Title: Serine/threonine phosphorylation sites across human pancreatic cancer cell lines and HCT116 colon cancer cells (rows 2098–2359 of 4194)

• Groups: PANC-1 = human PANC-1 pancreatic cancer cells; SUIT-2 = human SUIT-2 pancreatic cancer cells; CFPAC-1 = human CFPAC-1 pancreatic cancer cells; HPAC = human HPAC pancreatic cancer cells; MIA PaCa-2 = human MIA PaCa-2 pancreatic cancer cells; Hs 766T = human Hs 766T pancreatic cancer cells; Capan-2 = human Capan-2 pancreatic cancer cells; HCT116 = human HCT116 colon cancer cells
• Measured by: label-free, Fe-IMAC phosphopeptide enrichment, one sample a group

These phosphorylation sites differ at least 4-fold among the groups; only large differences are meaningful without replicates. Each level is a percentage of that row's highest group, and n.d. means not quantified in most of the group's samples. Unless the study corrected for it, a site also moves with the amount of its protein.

Gene,Site,Accession,PANC-1,SUIT-2,CFPAC-1,HPAC,MIA PaCa-2,Hs 766T,Capan-2,HCT116
PPP1R13L,S280,Q8WUF5,100,36,51,84,29,14,11,n.d.
APIP,S84,Q96GX9,n.d.,n.d.,n.d.,n.d.,19,n.d.,n.d.,100
FBL,S124,P22087,100,27,27,34,29,40,18,92
PAK4,S474,O96013,100,3,8,25,2,5,7,1
TUSC2,S50,O75896,100,67,21,36,71,44,56,30
GIT1,S388,Q9Y2X7,43,100,38,44,52,55,20,94
DNTTIP2,S141,Q5QJE6,98,70,20,44,37,28,23,100
RANBP2,S955,P49792,100,41,21,21,15,20,19,12
EHMT2,S140,Q96KQ7,n.d.,33,n.d.,24,48,36,36,100
APC,S1042,P25054,29,24,27,27,n.d.,37,31,100
SEC16A,S1964,O15027,47,44,40,100,32,67,58,19
PTK2,S722,Q05397,79,100,38,41,53,40,43,19
LMO7,T1048,Q8WWI1,6,39,74,100,38,55,59,n.d.
ITGB4,S1696,P16144,n.d.,15,100,34,35,n.d.,25,n.d.
PPME1,S42,Q9Y570,100,50,26,19,22,84,29,18
BAG3,S386,O95817,21,n.d.,50,n.d.,6,100,10,46
FAM83B,S424 and/or S427 and/or S428,Q5T0W9,n.d.,n.d.,100,15,n.d.,n.d.,20,14
RBBP5,S497,Q15291,31,42,11,19,81,75,55,100
TBC1D2B,S957,Q9UPU7,100,44,49,63,55,97,27,17
RASA1,S831,P20936,10,14,100,17,11,10,35,n.d.
ARHGEF16,S174,Q5VV41,n.d.,19,100,63,n.d.,12,82,28
SSH3,S649,Q8TE77,15,7,39,100,14,13,55,6
STAT1,S727,P42224,97,41,46,100,39,50,24,20
TBC1D5,S43,Q92609,n.d.,13,13,24,100,26,17,18
PKP4,S337,Q99569,n.d.,46,33,100,51,25,68,64
NOL7,S133,Q9UMY1,18,23,6,12,47,27,11,100
DDX21,S173,Q9NR30,66,48,42,34,98,82,17,100
KSR1,S569,Q8IVT5,100,100,52,n.d.,19,n.d.,24,50
YRDC,S60,Q86U90,10,24,n.d.,9,14,n.d.,n.d.,100
INF2,T420,Q27J81,n.d.,n.d.,100,n.d.,14,n.d.,32,n.d.
XRCC4,S327 and/or S328,Q13426,64,100,34,80,55,20,40,51
SRRM2,T885 and/or S890,Q9UQ35,85,83,47,3,65,85,100,66
PLEKHA5,S809,Q9HAU0,n.d.,34,25,100,22,n.d.,54,17
TNS3,S1154,Q68CZ2,77,53,46,29,25,43,100,8
ARHGEF16,S227,Q5VV41,n.d.,13,70,57,n.d.,18,100,34
MACC1,S115 and/or S116,Q6ZN28,n.d.,n.d.,100,40,n.d.,n.d.,63,8
PRRC2B,S480,Q5JSZ5,37,32,n.d.,48,66,n.d.,17,100
ARHGEF16,S191,Q5VV41,51,53,92,52,10,n.d.,100,51
FAM83B,S869,Q5T0W9,n.d.,n.d.,100,11,n.d.,n.d.,16,7
PDCD4,S457,Q53EL6,39,52,100,100,54,23,66,29
BOD1L1,S3019,Q8NFC6,33,50,19,26,100,51,62,31
RRP1B,S513,Q14684,23,66,20,13,44,55,27,100
ADAM9,S758,Q13443,19,27,100,57,17,12,43,13
LARP6,T443,Q9BRS8,n.d.,51,100,n.d.,n.d.,17,n.d.,n.d.
LARP6,S451,Q9BRS8,95,51,100,n.d.,n.d.,17,21,n.d.
SLC9A1,S693,P19634,100,46,11,87,49,54,97,62
LIMCH1,S670,Q9UPQ0,n.d.,n.d.,31,32,100,n.d.,12,n.d.
KRTCAP3,S214,Q53RY4,n.d.,n.d.,70,25,n.d.,n.d.,100,43
TJP1,S166 and/or S168,Q07157,24,14,100,65,21,n.d.,24,10
HDAC1,S423,Q13547,21,47,52,50,43,69,100,51
TAB1,S7,Q15750,26,20,42,66,59,100,50,47
AFAP1L2,T541,Q8N4X5,28,8,12,n.d.,3,100,35,n.d.
NUMA1,S1225,Q14980,20,22,48,42,100,35,40,n.d.
FAM234B,S62,A2RU67,26,100,35,32,48,16,99,95
ABLIM3,S493,O94929,100,n.d.,12,63,7,n.d.,41,n.d.
TTYH3,S496,Q9C0H2,53,28,23,38,45,74,100,17
REPS1,S118,Q96D71,n.d.,n.d.,12,43,39,n.d.,56,100
TCOF1,S982,Q13428,37,n.d.,18,30,100,n.d.,72,n.d.
PKP2,S197,Q99959,n.d.,9,100,99,22,7,89,32
EDC4,S844,Q6P2E9,51,58,46,20,66,100,58,76
NES,S905,P48681,100,65,52,n.d.,41,8,n.d.,n.d.
TCOF1,T983,Q13428,n.d.,100,17,n.d.,n.d.,82,78,n.d.
ZNF638,S552,Q14966,61,43,37,100,46,5,47,50
ANLN,S102,Q9NQW6,n.d.,n.d.,n.d.,n.d.,100,n.d.,15,20
DCAF8,S130,Q5TAQ9,64,42,100,39,49,32,34,15
C1QBP,S201,Q07021,50,40,12,22,53,n.d.,12,100
IRS2,T779,Q9Y4H2,3,n.d.,7,13,6,100,17,n.d.
IRS2,S770,Q9Y4H2,3,n.d.,7,n.d.,6,100,17,n.d.
BCAR3,S363,O75815,14,29,100,60,n.d.,84,24,n.d.
MAP3K7,S389,O43318,24,25,24,24,84,100,44,58
ANLN,S54,Q9NQW6,59,55,n.d.,n.d.,100,77,25,22
MISP,S284,Q8IVT2,n.d.,51,45,100,1,2,4,12
GRB7,S81,Q14451,n.d.,5,100,13,n.d.,n.d.,n.d.,n.d.
MON1A,S128,Q86VX9,36,24,17,24,46,39,n.d.,100
ARFIP1,S79,P53367,30,57,87,61,22,31,100,12
PTPN14,S593,Q15678,76,28,70,92,88,76,100,22
BAG3,S275,O95817,100,n.d.,55,16,15,84,15,44
BAG3,S279,O95817,100,n.d.,55,16,n.d.,84,15,n.d.
NCOR1,S2184,O75376,n.d.,100,43,83,100,17,95,n.d.
HDAC9,S451,Q9UKV0,n.d.,n.d.,53,40,10,100,n.d.,n.d.
STRN3,S229,Q13033,18,29,100,46,21,37,44,51
MYO1E/MYO1F,S736,Q12965,21,19,100,33,n.d.,n.d.,20,10
RHPN2,S616,Q8IUC4,100,n.d.,45,41,8,n.d.,9,11
TSC22D4,T211,Q9Y3Q8,85,21,36,100,26,33,n.d.,n.d.
PCM1,S93,Q15154,11,16,36,11,22,21,n.d.,100
LARP6,S409,Q9BRS8,100,34,64,38,25,11,16,6
DPYSL2,T514,Q16555,n.d.,60,10,n.d.,35,100,9,8
EML4,T897,Q9HC35,28,64,100,89,16,n.d.,93,35
BAD,S118,Q92934,39,n.d.,7,n.d.,56,10,12,100
RRP1B,T728,Q14684,23,81,24,n.d.,56,33,23,100
RRP1B,S736,Q14684,23,n.d.,24,n.d.,56,33,23,100
EIF5B,S182 and/or S183 and/or S186,O60841,12,38,47,54,69,22,34,100
MPHOSPH10,S242,O00566,100,87,47,26,94,63,50,18
KRT19,S10,P08727,n.d.,n.d.,100,n.d.,10,n.d.,44,14
CDC20,T70,Q12834,41,47,16,11,87,100,33,32
CAPZA2,S9,P47755,19,46,24,59,45,100,58,57
NFATC2,S757,Q13469,n.d.,n.d.,21,19,n.d.,100,11,n.d.
FERMT1,S179,Q9BQL6,n.d.,34,42,100,14,8,85,4
PALM2AKAP2,S951,Q9Y2D5,10,24,37,24,21,100,12,16
RNASEH1,S76,O60930,47,51,16,21,45,20,31,100
CDCA7L,S139,Q96GN5,3,24,n.d.,n.d.,100,20,n.d.,n.d.
MAP7D1,S116 and/or S125,Q3KQU3,34,73,11,19,54,100,25,30
MAP7D1,S113,Q3KQU3,34,73,11,19,54,100,25,n.d.
ANK1,S1666,P16157,28,33,15,n.d.,n.d.,100,n.d.,n.d.
ERBIN,S932,Q96RT1,n.d.,9,40,100,n.d.,4,61,10
EEF2K,S18,O00418,58,63,12,43,83,100,82,75
DOCK9,S443,Q9BZ29,n.d.,61,61,91,35,100,45,24
EIF5B,S1168,O60841,45,42,100,44,50,21,39,55
AFAP1,S265,Q8N556,92,6,46,30,100,49,n.d.,18
PARD3B,S352,Q8TEW8,n.d.,26,n.d.,n.d.,100,11,18,n.d.
MAP1S,T638 and/or S640,Q66K74,50,3,100,36,37,39,52,71
RBBP8,S327,Q99708,34,97,17,22,63,100,72,79
FRMD6,S542,Q96NE9,53,100,34,18,99,67,8,7
APBB2,S330,Q92870,n.d.,n.d.,8,n.d.,100,15,9,n.d.
BCKDHA,S337,P12694,34,19,29,100,43,84,n.d.,n.d.
NEDD4L,S342,Q96PU5,n.d.,20,16,17,100,48,11,30
SORBS3,S530,O60504,15,37,25,30,55,100,24,28
SGPL1,S564,O95470,24,20,25,100,13,n.d.,19,29
PHLDB1,S489,Q86UU1,100,40,64,5,99,60,55,5
PUS7,S90,Q96PZ0,44,100,24,58,49,45,15,31
NCAPG,S674,Q9BPX3,100,71,35,45,47,25,25,48
CRTC3,S329,Q6UUV7,100,59,72,87,24,50,n.d.,n.d.
LARP4B,S718,Q92615,41,65,54,41,100,3,63,82
NDE1,S282,Q9NXR1,44,76,n.d.,12,30,100,60,33
LIN52,S28,Q52LA3,51,100,25,34,8,10,47,17
JCAD,S885,Q9P266,100,n.d.,36,63,n.d.,n.d.,n.d.,19
DLG1,S573,Q12959,6,n.d.,n.d.,49,100,72,65,38
SZRD1,S39,Q7Z422,60,60,36,30,73,100,43,24
AHNAK,S559,Q09666,100,42,55,48,59,48,32,3
LARP6,S447,Q9BRS8,100,n.d.,n.d.,n.d.,n.d.,n.d.,22,n.d.
UBTF,S64,P17480,n.d.,n.d.,n.d.,n.d.,n.d.,100,n.d.,12
KIF21A,S1212,Q7Z4S6,31,65,36,17,24,14,n.d.,100
CDC45,S148,O75419,17,65,n.d.,37,100,n.d.,n.d.,n.d.
CDC45,S151,O75419,17,65,n.d.,37,100,77,n.d.,n.d.
MPRIP,S365,Q6WCQ1,14,4,44,33,100,71,37,n.d.
MEPCE,S330,Q7L2J0,100,55,62,56,42,16,43,6
SAMD1,S161,Q6SPF0,23,31,15,19,49,29,29,100
LMNB2,S420,Q03252,7,n.d.,n.d.,44,n.d.,n.d.,79,100
FAM83H,S870,Q6ZRV2,90,40,69,88,67,100,n.d.,21
IQGAP1,S2,P46940,35,17,100,75,50,32,53,38
NECAP2,T182,Q9NVZ3,n.d.,30,100,n.d.,n.d.,85,5,n.d.
MACF1,S3927,Q9UPN3,65,52,100,26,31,44,15,15
DAB2IP,S978,Q5VWQ8,10,37,18,41,26,11,100,13
MICALL1,T467,Q8N3F8,25,11,47,100,30,68,19,7
TP53BP2,S480,Q13625,41,21,63,29,42,42,68,100
LPIN1,S294,Q14693,14,30,100,13,19,n.d.,n.d.,7
DLG5,S295,Q8TDM6,18,10,55,12,24,100,21,8
EIF5B,S588 and/or S589 and/or S591,O60841,n.d.,n.d.,21,40,53,42,64,100
PPP1R18,S530,Q6NYC8,93,100,n.d.,42,49,86,6,16
PXN,S340,P49023,49,37,100,48,45,19,29,8
GARRE1,S723,O15063,100,18,16,24,28,11,13,n.d.
RB1,T252,P06400,12,39,9,10,61,100,55,25
YJU2B,S332,P13994,17,28,15,26,28,23,27,100
SORBS1,T497,Q9BX66,11,n.d.,6,12,n.d.,n.d.,100,13
SLC39A6,S478,Q13433,69,35,44,23,36,17,26,100
MYPN,S644,Q86TC9,100,8,n.d.,n.d.,9,n.d.,n.d.,n.d.
BRSK2,S294,Q8IWQ3,9,4,n.d.,n.d.,n.d.,3,n.d.,100
RBMS2,S35,Q15434,n.d.,100,61,19,32,34,20,n.d.
SLC12A2,T217,P55011,n.d.,n.d.,n.d.,100,9,14,29,36
KRI1,S628,Q8N9T8,60,n.d.,52,91,32,22,37,100
FHOD1,S523,Q9Y613,16,46,20,16,26,100,57,23
CHAMP1,S382 and/or S386,Q96JM3,21,56,12,33,97,61,n.d.,100
CHAMP1,S405,Q96JM3,29,89,17,28,93,98,65,100
UTP18,S206,Q9Y5J1,19,15,15,15,26,15,19,100
CHAMP1,S286,Q96JM3,23,63,15,16,80,n.d.,44,100
CDC42EP4,S118,Q9H3Q1,39,27,65,62,17,24,100,23
FMNL2,S1016,Q96PY5,64,100,58,55,58,22,n.d.,26
PTPN2,S304,P17706,45,53,6,17,100,44,68,97
FLNB,S2135,O75369,n.d.,100,73,86,n.d.,n.d.,n.d.,12
MAP1B,S1653,P46821,100,54,84,16,n.d.,n.d.,n.d.,n.d.
RAI14,T249,Q9P0K7,n.d.,58,79,39,78,100,18,39
SYNM,S429,O15061,100,5,n.d.,n.d.,n.d.,n.d.,n.d.,n.d.
MON1A,S153,Q86VX9,55,30,21,24,58,45,18,100
PRRC2A,S1089,P48634,71,75,69,70,36,42,23,100
TJP2,T933,Q9UDY2,n.d.,11,25,100,22,n.d.,n.d.,6
RETREG3,S320,Q86VR2,47,38,100,21,48,31,59,27
TRIP12,S312,Q14669,100,67,25,28,33,83,41,73
PDXDC1,S779,Q6P996,50,n.d.,n.d.,n.d.,25,n.d.,100,n.d.
PDLIM2,S137,Q96JY6,n.d.,15,100,19,46,92,n.d.,n.d.
TCOF1,T914,Q13428,61,100,24,33,66,58,54,50
AFDN,S1182,P55196,100,21,100,49,15,51,44,16
AFDN,S1173,P55196,100,21,100,49,15,n.d.,44,16
TGFBR2,S553,P37173,13,59,25,51,38,100,44,n.d.
CHAMP1,S282,Q96JM3,90,94,100,67,54,28,14,34
PDLIM5,S313,Q96HC4,14,9,100,88,16,40,27,72
DEK,S301 and/or S303 and/or S306,P35659,12,17,37,71,90,85,100,73
RBL1,S749 and/or S762,P28749,22,45,n.d.,11,61,100,34,29
SLC26A2,S36,P50443,n.d.,n.d.,n.d.,n.d.,n.d.,20,18,100
EEF1B2,S43,P24534,11,n.d.,50,100,n.d.,93,n.d.,63
RIOK2,S380,Q9BVS4,26,n.d.,n.d.,11,19,47,19,100
AEBP2,S18 and/or S24,Q6ZN18,29,63,8,n.d.,n.d.,12,32,100
ANKS1A,S647,Q92625,50,36,94,84,30,19,43,100
DDX54,S782,Q8TDD1,57,63,37,37,80,39,24,100
PHLDB1,S461,Q86UU1,78,34,70,9,100,98,81,17
AHNAK,S5720,Q09666,12,n.d.,6,5,n.d.,100,n.d.,n.d.
PJA1,S126,Q8NG27,11,37,100,n.d.,18,26,36,n.d.
BOD1L1,S1531,Q8NFC6,60,100,18,29,71,40,52,46
ATP6V0A2,S695,Q9Y487,100,58,60,35,88,41,22,64
CDK18,S132,Q07002,4,n.d.,n.d.,n.d.,n.d.,n.d.,100,50
PITX1,S46 and/or S48,P78337,n.d.,27,20,100,n.d.,26,40,34
PITX1,S51,P78337,n.d.,n.d.,20,100,n.d.,26,40,34
MAP4K4,S805,O95819,18,33,28,12,31,100,41,21
FAM83H,S647,Q6ZRV2,42,18,100,93,40,48,88,8
MLPH,S266,Q9BV36,n.d.,16,100,57,22,n.d.,41,n.d.
TES,S168,Q9UGI8,10,26,100,71,4,41,24,15
ACIN1,S825,Q9UKV3,13,21,23,12,21,15,11,100
ARHGAP12,S201,Q8IWW6,11,23,28,38,26,16,100,41
CLUH,S664,O75153,26,47,13,18,69,63,17,100
BCAR3,S83,O75815,14,45,100,58,13,98,20,11
PDE8A,S457,O60658,34,18,19,48,100,13,16,42
TANC1,S67,Q9C0D5,55,n.d.,n.d.,67,39,100,24,26
SH2D3A,S147,Q9BRG2,n.d.,19,79,100,20,n.d.,74,47
MAP2,T290,P11137,12,n.d.,10,n.d.,n.d.,100,n.d.,n.d.
ZNF692,S231,Q9BU19,34,6,19,22,n.d.,n.d.,28,100
PCDH1,S986,Q08174,n.d.,17,19,51,15,100,n.d.,n.d.
AMOTL2,S602 and/or S606,Q9Y2J4,17,20,100,n.d.,49,n.d.,13,n.d.
PRKAR1A,S77,P10644,n.d.,n.d.,n.d.,n.d.,12,100,21,87
ADD3,S677,Q9UEY8,67,100,19,47,79,48,64,40
SRRM2,T2599,Q9UQ35,76,36,11,6,43,67,43,100
CRACDL,T837,Q6NV74,n.d.,n.d.,n.d.,n.d.,n.d.,100,4,n.d.
EEF2K,S470,O00418,29,27,6,30,50,49,35,100
AKAP11,S448,Q9UKA4,35,33,n.d.,20,31,100,53,90
PFAS,S569,O15067,38,50,17,14,100,37,15,42
LRBA,S1787,P50851,n.d.,n.d.,17,n.d.,n.d.,n.d.,100,10
ARAF,S186,P10398,56,75,100,31,17,n.d.,n.d.,n.d.
ARID1A,S1751,O14497,59,n.d.,47,20,n.d.,n.d.,100,51
KIAA1671,S404,Q9BY89,40,22,67,39,19,100,23,n.d.
TANC2,S1458,Q9HCD6,88,26,100,23,10,n.d.,29,52
PAGR1,S237,Q9BTK6,72,92,52,52,62,53,100,21
ZNRF2,S116 and/or S119,Q8NHG8,n.d.,n.d.,n.d.,n.d.,n.d.,25,100,n.d.
ZBTB21,S1003,Q9ULJ3,27,34,17,n.d.,n.d.,n.d.,n.d.,100
SHROOM3,S439 and/or S443,Q8TF72,25,57,79,100,28,45,6,10
CHD8,S1976,Q9HCK8,n.d.,n.d.,100,56,n.d.,21,n.d.,26
TCF25,T106,Q9BQ70,n.d.,11,n.d.,14,23,27,15,100
PARP4,T124,Q9UKK3,n.d.,n.d.,41,n.d.,37,100,98,11
IRS2,S973,Q9Y4H2,4,27,n.d.,100,25,n.d.,n.d.,6
MARK3,S583,P27448,n.d.,41,100,22,80,18,49,17
EPB41L1,S461 and/or S466,Q9H4G0,n.d.,25,42,69,n.d.,100,75,n.d.
HDAC7,S405,Q8WUI4,11,12,n.d.,13,19,100,15,n.d.
PEX19,S147,P40855,36,48,21,19,77,100,47,27
ERBIN,S602 and/or S603,Q96RT1,33,33,100,69,54,21,68,12
WDR12,T221,Q9GZL7,22,n.d.,19,16,n.d.,21,22,100
KLC3,S502,Q6P597,n.d.,n.d.,34,20,n.d.,n.d.,36,100
SOX9,S223,P48436,n.d.,n.d.,100,23,46,n.d.,n.d.,53
MICAL3,S1221,Q7RTP6,32,100,60,24,86,36,10,16
GTF3C2,S892,Q8WUA4,n.d.,n.d.,n.d.,4,n.d.,52,n.d.,100
RAB11FIP1,S202,Q6WKZ4,10,24,94,75,30,n.d.,100,23
EEF2K,S27 and/or S31,O00418,63,25,18,55,100,68,33,92
NRDC,S86,O43847,19,20,33,29,54,100,35,48
HNRNPM,S528,P52272,20,16,12,28,22,51,19,100
DDHD1,S8,Q8NEL9,n.d.,16,n.d.,n.d.,n.d.,15,n.d.,100
HUWE1,S2362,Q7Z6Z7,43,64,n.d.,26,100,84,40,14
IRS2,S736,Q9Y4H2,4,41,29,100,21,8,13,n.d.
DTD1,S205,Q8TEA8,20,28,56,81,100,66,65,73
PCDH7,S1000,O60245,n.d.,8,80,100,n.d.,n.d.,n.d.,n.d.
FXR1,T483,P51114,100,n.d.,n.d.,n.d.,89,82,19,74
CAV2,S18 and/or S20,P51636,57,100,27,19,94,75,11,8
GPATCH2,S89 and/or S92 and/or S94,Q9NW75,17,11,21,n.d.,48,42,100,81
TXLNG,S105,Q9NUQ3,n.d.,25,54,n.d.,39,n.d.,n.d.,100
DSG2,S723,Q14126,n.d.,5,100,88,11,7,56,12
MAP1B,S2209 and/or S2211,P46821,n.d.,40,100,12,n.d.,14,8,n.d.
DTX3L,S221,Q8TDB6,15,12,100,37,14,35,41,n.d.